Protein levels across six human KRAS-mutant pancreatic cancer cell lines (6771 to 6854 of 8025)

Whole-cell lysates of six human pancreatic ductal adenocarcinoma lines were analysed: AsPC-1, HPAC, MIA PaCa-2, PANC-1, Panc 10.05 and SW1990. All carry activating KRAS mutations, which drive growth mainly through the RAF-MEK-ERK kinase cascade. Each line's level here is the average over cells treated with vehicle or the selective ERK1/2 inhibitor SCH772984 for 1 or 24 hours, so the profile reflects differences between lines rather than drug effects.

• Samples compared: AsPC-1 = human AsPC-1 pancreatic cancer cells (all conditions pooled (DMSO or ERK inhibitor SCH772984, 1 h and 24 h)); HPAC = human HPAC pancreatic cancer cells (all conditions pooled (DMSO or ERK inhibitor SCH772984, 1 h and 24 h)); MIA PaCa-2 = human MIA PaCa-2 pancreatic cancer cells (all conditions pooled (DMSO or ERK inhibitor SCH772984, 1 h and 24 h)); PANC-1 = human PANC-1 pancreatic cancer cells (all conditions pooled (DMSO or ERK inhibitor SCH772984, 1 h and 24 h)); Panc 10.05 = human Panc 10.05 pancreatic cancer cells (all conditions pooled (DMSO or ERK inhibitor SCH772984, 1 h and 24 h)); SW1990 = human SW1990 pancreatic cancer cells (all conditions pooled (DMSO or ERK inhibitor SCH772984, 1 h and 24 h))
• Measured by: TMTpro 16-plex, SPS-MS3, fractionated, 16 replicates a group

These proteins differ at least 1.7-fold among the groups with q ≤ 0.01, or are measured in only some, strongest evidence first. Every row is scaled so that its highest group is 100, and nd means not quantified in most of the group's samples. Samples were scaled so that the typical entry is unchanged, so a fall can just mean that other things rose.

Symbol	Protein name	AsPC-1	HPAC	MIA PaCa-2	PANC-1	Panc 10.05	SW1990
WDR62	WD repeat-containing protein 62	39	91	71	100	77	81
RNH1	Ribonuclease inhibitor	67	64	39	100	76	49
PAFAH1B1	Platelet-activating factor acetylhydrolase IB subunit beta	100	46	58	81	39	58
POGZ	Pogo transposable element with ZNF domain	39	72	68	50	100	67
NUP153	Nuclear pore complex protein Nup153	39	47	58	69	100	80
RAVER1	Ribonucleoprotein PTB-binding 1	39	51	100	89	98	47
SNX4	Sorting nexin-4	39	84	100	58	69	56
CLASRP	CLK4-associating serine/arginine rich protein	39	43	62	52	100	72
SRSF5	Serine/arginine-rich splicing factor 5	100	39	50	50	72	42
STYX	Serine/threonine/tyrosine-interacting protein	72	39	nd	40	100	98
SFPQ	Splicing factor, proline- and glutamine-rich	47	57	59	100	39	63
PGM3	Phosphoacetylglucosamine mutase	65	39	42	53	42	100
DCXR	L-xylulose reductase	75	67	100	39	47	89
GGCT	Gamma-glutamylcyclotransferase	65	50	100	39	79	68
RNF40	E3 ubiquitin-protein ligase BRE1B	63	90	93	100	39	84
SEC31A	Protein transport protein Sec31A	39	100	42	74	89	85
ACTB	Actin, cytoplasmic 1	39	100	55	56	56	41
SPC24	Kinetochore protein Spc24	66	50	100	37	56	82
TRMT112	Multifunctional methyltransferase subunit TRM112-like protein	62	67	40	100	57	47
ZC3H7A	Zinc finger CCCH domain-containing protein 7A	100	43	40	77	42	84
SNRPD3	Small nuclear ribonucleoprotein Sm D3	94	100	46	51	67	40
IPO11	Importin-11	40	69	100	78	59	81
PABPC4	Polyadenylate-binding protein 4	40	100	64	79	62	72
EXOC5	Exocyst complex component 5	40	77	62	82	100	69
ANAPC4	Anaphase-promoting complex subunit 4	70	89	100	40	69	69
HK1	Hexokinase-1	59	97	96	100	40	97
GSK3B	Glycogen synthase kinase-3 beta	40	100	98	63	83	68
XRCC1	DNA repair protein XRCC1	42	85	100	40	40	84
MIA2	Melanoma inhibitory activity protein 2	100	81	90	40	43	58
DDX47	Probable ATP-dependent RNA helicase DDX47	44	91	100	63	100	40
RAB11A	Ras-related protein Rab-11A	87	69	40	58	100	58
KRI1	Protein KRI1 homolog	84	67	100	80	40	94
TLN1	Talin-1	81	54	40	100	63	97
PFKL	ATP-dependent 6-phosphofructokinase, liver type	100	56	93	40	61	97
SF3B3	Splicing factor 3B subunit 3	86	65	75	40	71	100
HSPD1	60 kDa heat shock protein, mitochondrial	80	50	100	50	78	40
HDHD5	Haloacid dehalogenase-like hydrolase domain-containing 5	44	87	100	55	65	40
PTK6	Protein-tyrosine kinase 6	100	52	nd	nd	nd	34
ZKSCAN1	Zinc finger protein with KRAB and SCAN domains 1	44	100	55	47	99	40
HIVEP1	Zinc finger protein 40	nd	nd	27	nd	nd	100
DLAT	Dihydrolipoyllysine-residue acetyltransferase component of pyruvate dehydrogenase complex, mitochondrial	56	57	40	100	40	83
IST1	IST1 homolog	58	95	46	46	100	40
CSNK1D	Casein kinase I isoform delta	74	89	55	40	100	86
GPN2	GPN-loop GTPase 2	nd	48	92	40	80	100
MCU	Calcium uniporter protein, mitochondrial	50	100	58	53	91	40
AIMP1	Aminoacyl tRNA synthase complex-interacting multifunctional protein 1	100	40	42	41	98	62
PSMA7	Proteasome subunit alpha type-7	43	40	100	76	47	62
TSC22D4	TSC22 domain family protein 4	52	46	44	100	63	40
HDGFL2	Hepatoma-derived growth factor-related protein 2	58	58	100	40	58	51
CHMP1A	Charged multivesicular body protein 1a	100	60	93	61	77	40
TRIM56	E3 ubiquitin-protein ligase TRIM56	84	40	46	60	100	56
RAB22A	Ras-related protein Rab-22A	100	52	40	40	58	43
PSMA4	Proteasome subunit alpha type-4	65	100	41	61	60	40
EIF3J	Eukaryotic translation initiation factor 3 subunit J	70	40	50	65	100	81
KNTC1	Kinetochore-associated protein 1	100	50	57	56	95	40
TMEM230	Transmembrane protein 230	95	63	65	98	40	100
SCYL2	SCY1-like protein 2	44	100	59	74	64	40
COG6	Conserved oligomeric Golgi complex subunit 6	100	41	40	43	47	76
PGRMC2	Membrane-associated progesterone receptor component 2	53	53	41	41	40	100
POM121C	Nuclear envelope pore membrane protein POM 121C	53	54	73	100	73	40
RTN4	Reticulon-4	99	45	80	100	40	46
RRP7A	Ribosomal RNA-processing protein 7 homolog A	50	90	100	46	40	85
FITM2	Acyl-coenzyme A diphosphatase FITM2	nd	55	93	100	40	nd
METAP1	Methionine aminopeptidase 1	70	63	40	100	85	85
EPN1	Epsin-1	61	48	72	100	40	40
DHX38	Pre-mRNA-splicing factor ATP-dependent RNA helicase PRP16	57	40	100	83	98	95
DCTN2	Dynactin subunit 2	42	64	56	100	40	50
LTN1	E3 ubiquitin-protein ligase listerin	41	40	88	76	79	100
TFB2M	Dimethyladenosine transferase 2, mitochondrial	62	40	100	66	84	47
PTPN11	Tyrosine-protein phosphatase non-receptor type 11	75	52	75	55	100	40
NEK6	Serine/threonine-protein kinase Nek6	49	48	nd	32	42	100
FOXK1	Forkhead box protein K1	47	43	100	40	59	43
DDX10	Probable ATP-dependent RNA helicase DDX10	51	40	86	87	100	42
CUL5	Cullin-5	40	45	55	83	100	58
ZW10	Centromere/kinetochore protein zw10 homolog	64	40	43	41	55	100
TRIR	Telomerase RNA component interacting RNase	58	40	74	75	63	100
VPS11	Vacuolar protein sorting-associated protein 11 homolog	40	75	56	80	100	52
LRRC41	Leucine-rich repeat-containing protein 41	45	70	88	40	100	81
TBC1D15	TBC1 domain family member 15	62	80	41	46	100	40
RABGGTA	Geranylgeranyl transferase type-2 subunit alpha	68	100	40	77	97	61
RPS6KB2	Ribosomal protein S6 kinase beta-2	87	100	60	61	40	95
INTS4	Integrator complex subunit 4	100	57	57	68	63	40
LUC7L2	Putative RNA-binding protein Luc7-like 2	62	65	45	40	100	49
ERCC2	General transcription and DNA repair factor IIH helicase subunit XPD	67	45	79	40	72	100